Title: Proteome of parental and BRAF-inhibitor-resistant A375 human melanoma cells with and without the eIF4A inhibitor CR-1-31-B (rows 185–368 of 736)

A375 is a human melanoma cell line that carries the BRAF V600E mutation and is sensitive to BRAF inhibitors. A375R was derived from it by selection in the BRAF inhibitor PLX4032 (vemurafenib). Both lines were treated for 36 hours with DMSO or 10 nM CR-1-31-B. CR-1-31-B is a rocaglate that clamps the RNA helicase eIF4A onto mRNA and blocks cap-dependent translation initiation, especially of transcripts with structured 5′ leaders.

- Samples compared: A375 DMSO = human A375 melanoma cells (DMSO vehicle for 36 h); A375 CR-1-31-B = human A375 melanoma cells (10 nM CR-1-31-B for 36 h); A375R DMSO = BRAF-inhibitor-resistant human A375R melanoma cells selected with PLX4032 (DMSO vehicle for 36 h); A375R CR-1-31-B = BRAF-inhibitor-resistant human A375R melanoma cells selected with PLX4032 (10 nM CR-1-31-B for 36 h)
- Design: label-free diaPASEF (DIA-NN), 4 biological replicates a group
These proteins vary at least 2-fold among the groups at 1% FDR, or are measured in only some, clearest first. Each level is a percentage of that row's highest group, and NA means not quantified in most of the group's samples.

- Chondroitin sulfate proteoglycan 4 (CSPG4)	A375 DMSO = 57, A375 CR-1-31-B = 100, A375R DMSO = 59, A375R CR-1-31-B = 42
- Sterile alpha motif domain-containing protein 9 (SAMD9)	A375 DMSO = 38, A375 CR-1-31-B = 81, A375R DMSO = 77, A375R CR-1-31-B = 100
- Zinc finger CCCH-type with G patch domain-containing protein (ZGPAT)	A375 DMSO = 78, A375 CR-1-31-B = 36, A375R DMSO = 100, A375R CR-1-31-B = 59
- Targeting protein for Xklp2 (TPX2)	A375 DMSO = 93, A375 CR-1-31-B = 57, A375R DMSO = 100, A375R CR-1-31-B = 37
- Atlastin-2 (ATL2)	A375 DMSO = 63, A375 CR-1-31-B = 100, A375R DMSO = 40, A375R CR-1-31-B = 65
- Amino acid transporter heavy chain SLC3A2 (SLC3A2)	A375 DMSO = 44, A375 CR-1-31-B = 84, A375R DMSO = 72, A375R CR-1-31-B = 100
- Aldo-keto reductase family 1 member C3 (AKR1C3)	A375 DMSO = 30, A375 CR-1-31-B = NA, A375R DMSO = 100, A375R CR-1-31-B = 76
- Selenoprotein S (SELENOS)	A375 DMSO = 38, A375 CR-1-31-B = 100, A375R DMSO = 29, A375R CR-1-31-B = 24
- Integrin beta-8 (ITGB8)	A375 DMSO = 34, A375 CR-1-31-B = 100, A375R DMSO = 50, A375R CR-1-31-B = 25
- Protein disulfide-isomerase (P4HB)	A375 DMSO = 50, A375 CR-1-31-B = 100, A375R DMSO = 58, A375R CR-1-31-B = 85
- Serine/threonine-protein phosphatase 2A 65 kDa regulatory subunit A beta isoform (PPP2R1B)	A375 DMSO = 100, A375 CR-1-31-B = 58, A375R DMSO = 93, A375R CR-1-31-B = 37
- Filamin-A (FLNA)	A375 DMSO = 48, A375 CR-1-31-B = 94, A375R DMSO = 68, A375R CR-1-31-B = 100
- Flavin reductase (NADPH) (BLVRB)	A375 DMSO = 51, A375 CR-1-31-B = 40, A375R DMSO = 100, A375R CR-1-31-B = 87
- Protein LRATD2 (LRATD2)	A375 DMSO = 74, A375 CR-1-31-B = 41, A375R DMSO = 100, A375R CR-1-31-B = 52
- Ubiquitin-conjugating enzyme E2 C (UBE2C)	A375 DMSO = 35, A375 CR-1-31-B = 100, A375R DMSO = 54, A375R CR-1-31-B = 70
- Calpain-5 (CAPN5)	A375 DMSO = 46, A375 CR-1-31-B = 100, A375R DMSO = 39, A375R CR-1-31-B = 30
- Bifunctional UDP-N-acetylglucosamine 2-epimerase/N-acetylmannosamine kinase (GNE)	A375 DMSO = 100, A375 CR-1-31-B = 80, A375R DMSO = 68, A375R CR-1-31-B = 45
- HLA class I histocompatibility antigen, B alpha chain (HLA-B)	A375 DMSO = 44, A375 CR-1-31-B = 100, A375R DMSO = 48, A375R CR-1-31-B = 58
- Neutral amino acid transporter A (SLC1A4)	A375 DMSO = 39, A375 CR-1-31-B = 98, A375R DMSO = 80, A375R CR-1-31-B = 100
- Kelch-like protein 11 (KLHL11)	A375 DMSO = 36, A375 CR-1-31-B = 100, A375R DMSO = 35, A375R CR-1-31-B = 65
- Tropomyosin alpha-1 chain (TPM1)	A375 DMSO = 43, A375 CR-1-31-B = 76, A375R DMSO = 48, A375R CR-1-31-B = 100
- ADP-ribosylation factor-like protein 2-binding protein (ARL2BP)	A375 DMSO = 90, A375 CR-1-31-B = 38, A375R DMSO = 100, A375R CR-1-31-B = 53
- Nuclear receptor subfamily 2 group F member 6 (NR2F6)	A375 DMSO = 100, A375 CR-1-31-B = 38, A375R DMSO = 90, A375R CR-1-31-B = 49
- Growth factor receptor-bound protein 2 (GRB2)	A375 DMSO = 90, A375 CR-1-31-B = 41, A375R DMSO = 100, A375R CR-1-31-B = 45
- Protein S100-A6 (S100A6)	A375 DMSO = 27, A375 CR-1-31-B = 100, A375R DMSO = 51, A375R CR-1-31-B = 87
- Gametocyte-specific factor 1 (GTSF1)	A375 DMSO = 100, A375 CR-1-31-B = 34, A375R DMSO = 90, A375R CR-1-31-B = 32
- Mitochondrial ribonuclease P catalytic subunit (PRORP)	A375 DMSO = 100, A375 CR-1-31-B = 36, A375R DMSO = 99, A375R CR-1-31-B = 40
- OTU domain-containing protein 5 (OTUD5)	A375 DMSO = 45, A375 CR-1-31-B = 49, A375R DMSO = 94, A375R CR-1-31-B = 100
- Leucine-rich repeat-containing protein 57 (LRRC57)	A375 DMSO = 68, A375 CR-1-31-B = 100, A375R DMSO = 41, A375R CR-1-31-B = 63
- CDKN2AIP N-terminal-like protein (CDKN2AIPNL)	A375 DMSO = 54, A375 CR-1-31-B = 100, A375R DMSO = 41, A375R CR-1-31-B = 89
- RNA-binding protein 3 (RBM3)	A375 DMSO = 34, A375 CR-1-31-B = 97, A375R DMSO = 62, A375R CR-1-31-B = 100
- Guanidinoacetate N-methyltransferase (GAMT)	A375 DMSO = 84, A375 CR-1-31-B = 39, A375R DMSO = 100, A375R CR-1-31-B = 73
- Aminoacylase-1 (ACY1)	A375 DMSO = 100, A375 CR-1-31-B = 46, A375R DMSO = 92, A375R CR-1-31-B = 64
- Tudor and KH domain-containing protein (TDRKH)	A375 DMSO = 35, A375 CR-1-31-B = 29, A375R DMSO = 100, A375R CR-1-31-B = 53
- Protein ITPRID2 (ITPRID2)	A375 DMSO = 100, A375 CR-1-31-B = 66, A375R DMSO = 54, A375R CR-1-31-B = 44
- Translationally-controlled tumor protein (TPT1)	A375 DMSO = 47, A375 CR-1-31-B = 81, A375R DMSO = 54, A375R CR-1-31-B = 100
- ADP-ribose glycohydrolase MACROD1 (MACROD1)	A375 DMSO = 100, A375 CR-1-31-B = 63, A375R DMSO = 56, A375R CR-1-31-B = 36
- DNA-3-methyladenine glycosylase (MPG)	A375 DMSO = 68, A375 CR-1-31-B = 43, A375R DMSO = 100, A375R CR-1-31-B = 43
- Zinc finger CCHC domain-containing protein 3 (ZCCHC3)	A375 DMSO = 100, A375 CR-1-31-B = 88, A375R DMSO = 44, A375R CR-1-31-B = 44
- Craniofacial development protein 1 (CFDP1)	A375 DMSO = 100, A375 CR-1-31-B = 42, A375R DMSO = 71, A375R CR-1-31-B = 39
- Nucleosome assembly protein 1 like 1 (NAP1L1)	A375 DMSO = 49, A375 CR-1-31-B = 74, A375R DMSO = 63, A375R CR-1-31-B = 100
- Centrosomal protein of 97 kDa (CEP97)	A375 DMSO = 47, A375 CR-1-31-B = 100, A375R DMSO = 43, A375R CR-1-31-B = 66
- DNA topoisomerase 2-beta (TOP2B)	A375 DMSO = 100, A375 CR-1-31-B = 64, A375R DMSO = 81, A375R CR-1-31-B = 47
- TBC1 domain family member 5 (TBC1D5)	A375 DMSO = 100, A375 CR-1-31-B = 49, A375R DMSO = 86, A375R CR-1-31-B = 45
- EH domain-containing protein 2 (EHD2)	A375 DMSO = 40, A375 CR-1-31-B = 76, A375R DMSO = 100, A375R CR-1-31-B = 71
- Keratinocyte-associated transmembrane protein 2 (KCT2)	A375 DMSO = 39, A375 CR-1-31-B = 100, A375R DMSO = 54, A375R CR-1-31-B = 57
- Catalase (CAT)	A375 DMSO = 88, A375 CR-1-31-B = 48, A375R DMSO = 100, A375R CR-1-31-B = 55
- Protein prenyltransferase alpha subunit repeat-containing protein 1 (PTAR1)	A375 DMSO = 40, A375 CR-1-31-B = 100, A375R DMSO = 52, A375R CR-1-31-B = 75
- Adenylosuccinate lyase (ADSL)	A375 DMSO = 94, A375 CR-1-31-B = 100, A375R DMSO = 49, A375R CR-1-31-B = 66
- ERO1-like protein beta (ERO1B)	A375 DMSO = 100, A375 CR-1-31-B = 53, A375R DMSO = 42, A375R CR-1-31-B = 28
- Beta-2-microglobulin (B2M)	A375 DMSO = 56, A375 CR-1-31-B = 100, A375R DMSO = 58, A375R CR-1-31-B = 42
- GrpE protein homolog 2, mitochondrial (GRPEL2)	A375 DMSO = 44, A375 CR-1-31-B = 100, A375R DMSO = 43, A375R CR-1-31-B = 78
- Retinaldehyde dehydrogenase 3 (ALDH1A3)	A375 DMSO = 47, A375 CR-1-31-B = 80, A375R DMSO = 70, A375R CR-1-31-B = 100
- Equilibrative nucleoside transporter 1 (SLC29A1)	A375 DMSO = 78, A375 CR-1-31-B = 41, A375R DMSO = 100, A375R CR-1-31-B = 92
- Paired amphipathic helix protein Sin3a (SIN3A)	A375 DMSO = 100, A375 CR-1-31-B = 70, A375R DMSO = 68, A375R CR-1-31-B = 48
- Coiled-coil-helix-coiled-coil-helix domain-containing protein 2 (CHCHD2)	A375 DMSO = 100, A375 CR-1-31-B = 88, A375R DMSO = 93, A375R CR-1-31-B = 41
- NAD(P)H dehydrogenase [quinone] 1 (NQO1)	A375 DMSO = 95, A375 CR-1-31-B = 100, A375R DMSO = 48, A375R CR-1-31-B = 44
- mRNA decay activator protein ZFP36L1 (ZFP36L1)	A375 DMSO = 33, A375 CR-1-31-B = 100, A375R DMSO = 24, A375R CR-1-31-B = 55
- Serine hydroxymethyltransferase, cytosolic (SHMT1)	A375 DMSO = 100, A375 CR-1-31-B = 73, A375R DMSO = 63, A375R CR-1-31-B = 47
- Signal transducer and activator of transcription 2 (STAT2)	A375 DMSO = 96, A375 CR-1-31-B = 45, A375R DMSO = 100, A375R CR-1-31-B = 33
- ATPase MORC2 (MORC2)	A375 DMSO = 100, A375 CR-1-31-B = 26, A375R DMSO = 74, A375R CR-1-31-B = NA
- Basal cell adhesion molecule (BCAM)	A375 DMSO = 48, A375 CR-1-31-B = 30, A375R DMSO = 100, A375R CR-1-31-B = 48
- Sentrin-specific protease 3 (SENP3)	A375 DMSO = 100, A375 CR-1-31-B = 50, A375R DMSO = 82, A375R CR-1-31-B = 43
- Nucleolar GTP-binding protein 2 (GNL2)	A375 DMSO = 58, A375 CR-1-31-B = 100, A375R DMSO = 48, A375R CR-1-31-B = 83
- Syntaxin-binding protein 1 (STXBP1)	A375 DMSO = 66, A375 CR-1-31-B = 45, A375R DMSO = 100, A375R CR-1-31-B = 64
- Ras-related protein Rab-38 (RAB38)	A375 DMSO = 33, A375 CR-1-31-B = 93, A375R DMSO = 100, A375R CR-1-31-B = 100
- Endonuclease III-like protein 1 (NTHL1)	A375 DMSO = 100, A375 CR-1-31-B = 45, A375R DMSO = 82, A375R CR-1-31-B = 41
- Threonylcarbamoyl-AMP synthase (YRDC)	A375 DMSO = 48, A375 CR-1-31-B = 89, A375R DMSO = 53, A375R CR-1-31-B = 100
- Major prion protein (PRNP)	A375 DMSO = 40, A375 CR-1-31-B = 73, A375R DMSO = 100, A375R CR-1-31-B = 96
- Tubulin beta-4A chain (TUBB4A)	A375 DMSO = 40, A375 CR-1-31-B = 69, A375R DMSO = 60, A375R CR-1-31-B = 100
- Disintegrin and metalloproteinase domain-containing protein 10 (ADAM10)	A375 DMSO = 100, A375 CR-1-31-B = 50, A375R DMSO = 77, A375R CR-1-31-B = 36
- Protein NDRG2 (NDRG2)	A375 DMSO = 100, A375 CR-1-31-B = 36, A375R DMSO = 58, A375R CR-1-31-B = NA
- Tubulin beta-6 chain (TUBB6)	A375 DMSO = 48, A375 CR-1-31-B = 94, A375R DMSO = 57, A375R CR-1-31-B = 100
- NudC domain-containing protein 1 (NUDCD1)	A375 DMSO = 44, A375 CR-1-31-B = 58, A375R DMSO = 78, A375R CR-1-31-B = 100
- Fibronectin (FN1)	A375 DMSO = 23, A375 CR-1-31-B = 76, A375R DMSO = 50, A375R CR-1-31-B = 100
- Tight junction protein 2 (TJP2)	A375 DMSO = 57, A375 CR-1-31-B = 49, A375R DMSO = 92, A375R CR-1-31-B = 100
- Carnitine O-palmitoyltransferase 1, liver isoform (CPT1A)	A375 DMSO = 70, A375 CR-1-31-B = 100, A375R DMSO = 45, A375R CR-1-31-B = 54
- Homeobox protein cut-like 1 (CUX1)	A375 DMSO = 65, A375 CR-1-31-B = 100, A375R DMSO = 47, A375R CR-1-31-B = 63
- Dual specificity protein phosphatase 4 (DUSP4)	A375 DMSO = 41, A375 CR-1-31-B = 40, A375R DMSO = 100, A375R CR-1-31-B = 48
- Macrophage-capping protein (CAPG)	A375 DMSO = 46, A375 CR-1-31-B = 50, A375R DMSO = 100, A375R CR-1-31-B = 91
- Mannose-6-phosphate isomerase (MPI)	A375 DMSO = 100, A375 CR-1-31-B = 52, A375R DMSO = 60, A375R CR-1-31-B = 42
- Urokinase plasminogen activator surface receptor (PLAUR)	A375 DMSO = 42, A375 CR-1-31-B = 100, A375R DMSO = 99, A375R CR-1-31-B = 96
- Caveolae-associated protein 1 (CAVIN1)	A375 DMSO = 43, A375 CR-1-31-B = 65, A375R DMSO = 100, A375R CR-1-31-B = 80
- Integrin beta-3 (ITGB3)	A375 DMSO = 100, A375 CR-1-31-B = 81, A375R DMSO = 71, A375R CR-1-31-B = 42
- NAD(P)H-hydrate epimerase (NAXE)	A375 DMSO = 69, A375 CR-1-31-B = 47, A375R DMSO = 100, A375R CR-1-31-B = 81
- Microtubule-associated protein 1B (MAP1B)	A375 DMSO = 89, A375 CR-1-31-B = 100, A375R DMSO = 42, A375R CR-1-31-B = 51
- Rho GTPase-activating protein 35 (ARHGAP35)	A375 DMSO = 100, A375 CR-1-31-B = 48, A375R DMSO = 52, A375R CR-1-31-B = 38
- Eukaryotic initiation factor 4A-II (EIF4A2)	A375 DMSO = 40, A375 CR-1-31-B = 100, A375R DMSO = 53, A375R CR-1-31-B = 88
- Flotillin-1 (FLOT1)	A375 DMSO = 80, A375 CR-1-31-B = 47, A375R DMSO = 100, A375R CR-1-31-B = 59
- Phostensin (PPP1R18)	A375 DMSO = 46, A375 CR-1-31-B = 90, A375R DMSO = 58, A375R CR-1-31-B = 100
- Tyrosine-protein phosphatase non-receptor type 9 (PTPN9)	A375 DMSO = 100, A375 CR-1-31-B = 66, A375R DMSO = 41, A375R CR-1-31-B = 39
- Signal transducer and activator of transcription 6 (STAT6)	A375 DMSO = 66, A375 CR-1-31-B = 36, A375R DMSO = 100, A375R CR-1-31-B = 56
- FLYWCH family member 2 (FLYWCH2)	A375 DMSO = 90, A375 CR-1-31-B = 39, A375R DMSO = 100, A375R CR-1-31-B = 53
- Importin subunit alpha-1 (KPNA2)	A375 DMSO = 44, A375 CR-1-31-B = 100, A375R DMSO = 56, A375R CR-1-31-B = 94
- Lysyl oxidase homolog 3 (LOXL3)	A375 DMSO = 84, A375 CR-1-31-B = 96, A375R DMSO = 100, A375R CR-1-31-B = 35
- CAAX prenyl protease 2 (RCE1)	A375 DMSO = 50, A375 CR-1-31-B = 100, A375R DMSO = 43, A375R CR-1-31-B = 83
- Mitochondrial Rho GTPase 1 (RHOT1)	A375 DMSO = 100, A375 CR-1-31-B = 74, A375R DMSO = 70, A375R CR-1-31-B = 42
- PDZ and LIM domain protein 4 (PDLIM4)	A375 DMSO = 46, A375 CR-1-31-B = 100, A375R DMSO = 42, A375R CR-1-31-B = 64
- Protein scribble homolog (SCRIB)	A375 DMSO = 76, A375 CR-1-31-B = 47, A375R DMSO = 100, A375R CR-1-31-B = 65
- Visinin-like protein 1 (VSNL1)	A375 DMSO = 100, A375 CR-1-31-B = 45, A375R DMSO = 67, A375R CR-1-31-B = 39
- Alpha-1,3/1,6-mannosyltransferase ALG2 (ALG2)	A375 DMSO = 48, A375 CR-1-31-B = 100, A375R DMSO = 54, A375R CR-1-31-B = 90
- Coiled-coil and C2 domain-containing protein 1A (CC2D1A)	A375 DMSO = 100, A375 CR-1-31-B = 49, A375R DMSO = 95, A375R CR-1-31-B = 48
- RAC-beta serine/threonine-protein kinase (AKT2)	A375 DMSO = 99, A375 CR-1-31-B = 47, A375R DMSO = 100, A375R CR-1-31-B = 54
- TRPM8 channel-associated factor 1 (TCAF1)	A375 DMSO = 56, A375 CR-1-31-B = 52, A375R DMSO = 100, A375R CR-1-31-B = 42
- E3 ubiquitin-protein ligase NEDD4 (NEDD4)	A375 DMSO = 65, A375 CR-1-31-B = 100, A375R DMSO = 43, A375R CR-1-31-B = 66
- ATP-dependent RNA helicase DDX24 (DDX24)	A375 DMSO = 61, A375 CR-1-31-B = 100, A375R DMSO = 50, A375R CR-1-31-B = 77
- Gamma-enolase (ENO2)	A375 DMSO = 56, A375 CR-1-31-B = 48, A375R DMSO = 100, A375R CR-1-31-B = 91
- Elongation factor 1-gamma (EEF1G)	A375 DMSO = 49, A375 CR-1-31-B = 85, A375R DMSO = 59, A375R CR-1-31-B = 100
- Prolyl 4-hydroxylase subunit alpha-2 (P4HA2)	A375 DMSO = 89, A375 CR-1-31-B = 50, A375R DMSO = 100, A375R CR-1-31-B = 45
- Receptor-type tyrosine-protein phosphatase F (PTPRF)	A375 DMSO = 100, A375 CR-1-31-B = 30, A375R DMSO = 86, A375R CR-1-31-B = NA
- General transcription factor II-I (GTF2I)	A375 DMSO = 100, A375 CR-1-31-B = 67, A375R DMSO = 76, A375R CR-1-31-B = 49
- Translation initiation factor eIF2 assembly protein (CDC123)	A375 DMSO = 74, A375 CR-1-31-B = 61, A375R DMSO = 100, A375R CR-1-31-B = 46
- Leucine-rich repeat transmembrane protein FLRT3 (FLRT3)	A375 DMSO = 43, A375 CR-1-31-B = 98, A375R DMSO = 100, A375R CR-1-31-B = 74
- Nucleolar MIF4G domain-containing protein 1 (NOM1)	A375 DMSO = 58, A375 CR-1-31-B = 100, A375R DMSO = 48, A375R CR-1-31-B = 84
- SH3 domain-binding glutamic acid-rich-like protein 3 (SH3BGRL3)	A375 DMSO = 45, A375 CR-1-31-B = 68, A375R DMSO = 76, A375R CR-1-31-B = 100
- Melanoma-associated antigen 4 (MAGEA4)	A375 DMSO = 86, A375 CR-1-31-B = 46, A375R DMSO = 100, A375R CR-1-31-B = 59
- Kinesin-like protein KIF20B (KIF20B)	A375 DMSO = 51, A375 CR-1-31-B = 100, A375R DMSO = 48, A375R CR-1-31-B = 66
- 5'-nucleotidase (NT5E)	A375 DMSO = 44, A375 CR-1-31-B = 100, A375R DMSO = 81, A375R CR-1-31-B = 79
- E3 ubiquitin-protein ligase TRIM47 (TRIM47)	A375 DMSO = 62, A375 CR-1-31-B = 100, A375R DMSO = 42, A375R CR-1-31-B = 59
- Neural cell adhesion molecule L1 (L1CAM)	A375 DMSO = 88, A375 CR-1-31-B = 85, A375R DMSO = 100, A375R CR-1-31-B = 33
- Caspase-6 (CASP6)	A375 DMSO = 71, A375 CR-1-31-B = 36, A375R DMSO = 100, A375R CR-1-31-B = 64
- Activating signal cointegrator 1 complex subunit 2 (ASCC2)	A375 DMSO = 97, A375 CR-1-31-B = 43, A375R DMSO = 100, A375R CR-1-31-B = 60
- Thyrotropin-releasing hormone-degrading ectoenzyme (TRHDE)	A375 DMSO = 38, A375 CR-1-31-B = 36, A375R DMSO = 100, A375R CR-1-31-B = 64
- Multiple PDZ domain protein (MPDZ)	A375 DMSO = 100, A375 CR-1-31-B = 63, A375R DMSO = 72, A375R CR-1-31-B = 34
- Breast cancer anti-estrogen resistance protein 3 (BCAR3)	A375 DMSO = 94, A375 CR-1-31-B = 49, A375R DMSO = 100, A375R CR-1-31-B = 48
- Protein S100-B (S100B)	A375 DMSO = 43, A375 CR-1-31-B = 39, A375R DMSO = 100, A375R CR-1-31-B = 64
- tRNA (guanosine(18)-2'-O)-methyltransferase TARBP1 (TARBP1)	A375 DMSO = 69, A375 CR-1-31-B = 100, A375R DMSO = 48, A375R CR-1-31-B = 97
- RNA-binding protein with multiple splicing (RBPMS)	A375 DMSO = 40, A375 CR-1-31-B = 100, A375R DMSO = 88, A375R CR-1-31-B = 85
- Atypical kinase COQ8A, mitochondrial (COQ8A)	A375 DMSO = 100, A375 CR-1-31-B = 45, A375R DMSO = 63, A375R CR-1-31-B = 43
- LysM and putative peptidoglycan-binding domain-containing protein 2 (LYSMD2)	A375 DMSO = 57, A375 CR-1-31-B = 100, A375R DMSO = 35, A375R CR-1-31-B = 56
- mRNA (2'-O-methyladenosine-N(6)-)-methyltransferase (PCIF1)	A375 DMSO = 100, A375 CR-1-31-B = 44, A375R DMSO = 83, A375R CR-1-31-B = 51
- Obscurin-like protein 1 (OBSL1)	A375 DMSO = 92, A375 CR-1-31-B = 26, A375R DMSO = 100, A375R CR-1-31-B = NA
- Transcription factor AP-4 (TFAP4)	A375 DMSO = 100, A375 CR-1-31-B = 34, A375R DMSO = 89, A375R CR-1-31-B = NA
- Deoxyribonuclease-2-alpha (DNASE2)	A375 DMSO = 65, A375 CR-1-31-B = 38, A375R DMSO = 100, A375R CR-1-31-B = 54
- Cell migration-inducing and hyaluronan-binding protein (CEMIP)	A375 DMSO = 27, A375 CR-1-31-B = 85, A375R DMSO = 100, A375R CR-1-31-B = NA
- Plastin-2 (LCP1)	A375 DMSO = 79, A375 CR-1-31-B = 100, A375R DMSO = 23, A375R CR-1-31-B = 49
- Ragulator complex protein LAMTOR5 (LAMTOR5)	A375 DMSO = 31, A375 CR-1-31-B = NA, A375R DMSO = 100, A375R CR-1-31-B = 62
- Heat shock protein beta-1 (HSPB1)	A375 DMSO = 66, A375 CR-1-31-B = 48, A375R DMSO = 100, A375R CR-1-31-B = 62
- Isocitrate dehydrogenase [NADP] cytoplasmic (IDH1)	A375 DMSO = 78, A375 CR-1-31-B = 47, A375R DMSO = 100, A375R CR-1-31-B = 66
- Ankyrin repeat and SOCS box protein 9 (ASB9)	A375 DMSO = 92, A375 CR-1-31-B = 42, A375R DMSO = 100, A375R CR-1-31-B = 56
- Mesoderm induction early response protein 1 (MIER1)	A375 DMSO = 65, A375 CR-1-31-B = 100, A375R DMSO = 50, A375R CR-1-31-B = 70
- Tumor protein D53 (TPD52L1)	A375 DMSO = 100, A375 CR-1-31-B = 46, A375R DMSO = 45, A375R CR-1-31-B = 29
- Transmembrane protein 128 (TMEM128)	A375 DMSO = 47, A375 CR-1-31-B = 100, A375R DMSO = 46, A375R CR-1-31-B = 70
- Ras-related protein Rab-3A (RAB3A)	A375 DMSO = 76, A375 CR-1-31-B = 38, A375R DMSO = 100, A375R CR-1-31-B = 52
- mRNA-decapping enzyme 1A (DCP1A)	A375 DMSO = 59, A375 CR-1-31-B = 100, A375R DMSO = 49, A375R CR-1-31-B = 79
- Signal-induced proliferation-associated protein 1 (SIPA1)	A375 DMSO = 76, A375 CR-1-31-B = 33, A375R DMSO = 100, A375R CR-1-31-B = 55
- NADH-cytochrome b5 reductase 2 (CYB5R2)	A375 DMSO = 53, A375 CR-1-31-B = 47, A375R DMSO = 95, A375R CR-1-31-B = 100
- PHD finger protein 21A (PHF21A)	A375 DMSO = 100, A375 CR-1-31-B = 36, A375R DMSO = 91, A375R CR-1-31-B = NA
- SHC SH2 domain-binding protein 1 (SHCBP1)	A375 DMSO = 46, A375 CR-1-31-B = 100, A375R DMSO = 59, A375R CR-1-31-B = 78
- Myosin phosphatase Rho-interacting protein (MPRIP)	A375 DMSO = 84, A375 CR-1-31-B = 50, A375R DMSO = 100, A375R CR-1-31-B = 54
- Outer mitochondrial transmembrane helix translocase (ATAD1)	A375 DMSO = 60, A375 CR-1-31-B = 100, A375R DMSO = 47, A375R CR-1-31-B = 71
- Ribosome biogenesis protein SLX9 homolog (SLX9)	A375 DMSO = 60, A375 CR-1-31-B = 100, A375R DMSO = 49, A375R CR-1-31-B = 88
- Nucleotide exchange factor SIL1 (SIL1)	A375 DMSO = 100, A375 CR-1-31-B = 46, A375R DMSO = 92, A375R CR-1-31-B = 36
- Histone H1.4 (H1-4)	A375 DMSO = 52, A375 CR-1-31-B = 100, A375R DMSO = 46, A375R CR-1-31-B = 94
- Protoporphyrinogen oxidase (PPOX)	A375 DMSO = 100, A375 CR-1-31-B = 44, A375R DMSO = 93, A375R CR-1-31-B = 46
- Sulfiredoxin-1 (SRXN1)	A375 DMSO = 54, A375 CR-1-31-B = 100, A375R DMSO = 47, A375R CR-1-31-B = 78
- Lysosomal protective protein (CTSA)	A375 DMSO = 61, A375 CR-1-31-B = 46, A375R DMSO = 100, A375R CR-1-31-B = 68
- Protein phosphatase Slingshot homolog 1 (SSH1)	A375 DMSO = 57, A375 CR-1-31-B = 100, A375R DMSO = 36, A375R CR-1-31-B = 56
- Cystine/glutamate transporter (SLC7A11)	A375 DMSO = 100, A375 CR-1-31-B = 74, A375R DMSO = 44, A375R CR-1-31-B = 39
- G2 and S phase-expressed protein 1 (GTSE1)	A375 DMSO = 38, A375 CR-1-31-B = 97, A375R DMSO = NA, A375R CR-1-31-B = 100
- E3 ubiquitin-protein ligase NEDD4-like (NEDD4L)	A375 DMSO = 48, A375 CR-1-31-B = 87, A375R DMSO = 81, A375R CR-1-31-B = 100
- Transmembrane protein 59 (TMEM59)	A375 DMSO = 35, A375 CR-1-31-B = 100, A375R DMSO = 44, A375R CR-1-31-B = NA
- DNA dC->dU-editing enzyme APOBEC-3F (APOBEC3F)	A375 DMSO = 33, A375 CR-1-31-B = NA, A375R DMSO = 100, A375R CR-1-31-B = 58
- CDGSH iron-sulfur domain-containing protein 1 (CISD1)	A375 DMSO = 75, A375 CR-1-31-B = 100, A375R DMSO = 40, A375R CR-1-31-B = 67
- SUN domain-containing protein 2 (SUN2)	A375 DMSO = 100, A375 CR-1-31-B = 61, A375R DMSO = 99, A375R CR-1-31-B = 48
- 5'-nucleotidase domain-containing protein 3 (NT5DC3)	A375 DMSO = 46, A375 CR-1-31-B = 73, A375R DMSO = 64, A375R CR-1-31-B = 100
- ATPase family gene 2 protein homolog B (AFG2B)	A375 DMSO = 70, A375 CR-1-31-B = 100, A375R DMSO = 47, A375R CR-1-31-B = 75
- Isocitrate dehydrogenase [NAD] subunit beta, mitochondrial (IDH3B)	A375 DMSO = 72, A375 CR-1-31-B = 100, A375R DMSO = 48, A375R CR-1-31-B = 58
- Uncharacterized protein FAM241A (FAM241A)	A375 DMSO = 78, A375 CR-1-31-B = 100, A375R DMSO = 37, A375R CR-1-31-B = 56
- Kinesin-like protein KIF14 (KIF14)	A375 DMSO = 100, A375 CR-1-31-B = 48, A375R DMSO = 86, A375R CR-1-31-B = 57
- Ribosome biogenesis protein NOP53 (NOP53)	A375 DMSO = 63, A375 CR-1-31-B = 100, A375R DMSO = 49, A375R CR-1-31-B = 96
- Casein kinase I isoform epsilon (CSNK1E)	A375 DMSO = 90, A375 CR-1-31-B = 66, A375R DMSO = 100, A375R CR-1-31-B = 44
- Tubulin beta-3 chain (TUBB3)	A375 DMSO = 46, A375 CR-1-31-B = 89, A375R DMSO = 59, A375R CR-1-31-B = 100
- Melanotransferrin (MELTF)	A375 DMSO = 76, A375 CR-1-31-B = 54, A375R DMSO = 100, A375R CR-1-31-B = 43
- Nucleolar protein 3 (NOL3)	A375 DMSO = 69, A375 CR-1-31-B = 43, A375R DMSO = 100, A375R CR-1-31-B = 76
- Serine incorporator 1 (SERINC1)	A375 DMSO = 35, A375 CR-1-31-B = 100, A375R DMSO = NA, A375R CR-1-31-B = NA
- Cell adhesion molecule 4 (CADM4)	A375 DMSO = 44, A375 CR-1-31-B = 100, A375R DMSO = 76, A375R CR-1-31-B = 64
- Centromere protein H (CENPH)	A375 DMSO = 100, A375 CR-1-31-B = 36, A375R DMSO = 93, A375R CR-1-31-B = 46
- tRNA N(3)-cytidine methyltransferase METTL2B (METTL2B)	A375 DMSO = 48, A375 CR-1-31-B = 77, A375R DMSO = 52, A375R CR-1-31-B = 100
- Ras-related protein Rab-24 (RAB24)	A375 DMSO = 80, A375 CR-1-31-B = 44, A375R DMSO = 100, A375R CR-1-31-B = 68
- E3 ubiquitin-protein ligase UBR1 (UBR1)	A375 DMSO = 70, A375 CR-1-31-B = 100, A375R DMSO = 46, A375R CR-1-31-B = 53
- WD repeat domain phosphoinositide-interacting protein 4 (WDR45)	A375 DMSO = 70, A375 CR-1-31-B = 33, A375R DMSO = 100, A375R CR-1-31-B = 38
- E3 ubiquitin-protein ligase ARIH2 (ARIH2)	A375 DMSO = 100, A375 CR-1-31-B = 48, A375R DMSO = 79, A375R CR-1-31-B = 56
- Glutathione-specific gamma-glutamylcyclotransferase 2 (CHAC2)	A375 DMSO = 45, A375 CR-1-31-B = 48, A375R DMSO = 87, A375R CR-1-31-B = 100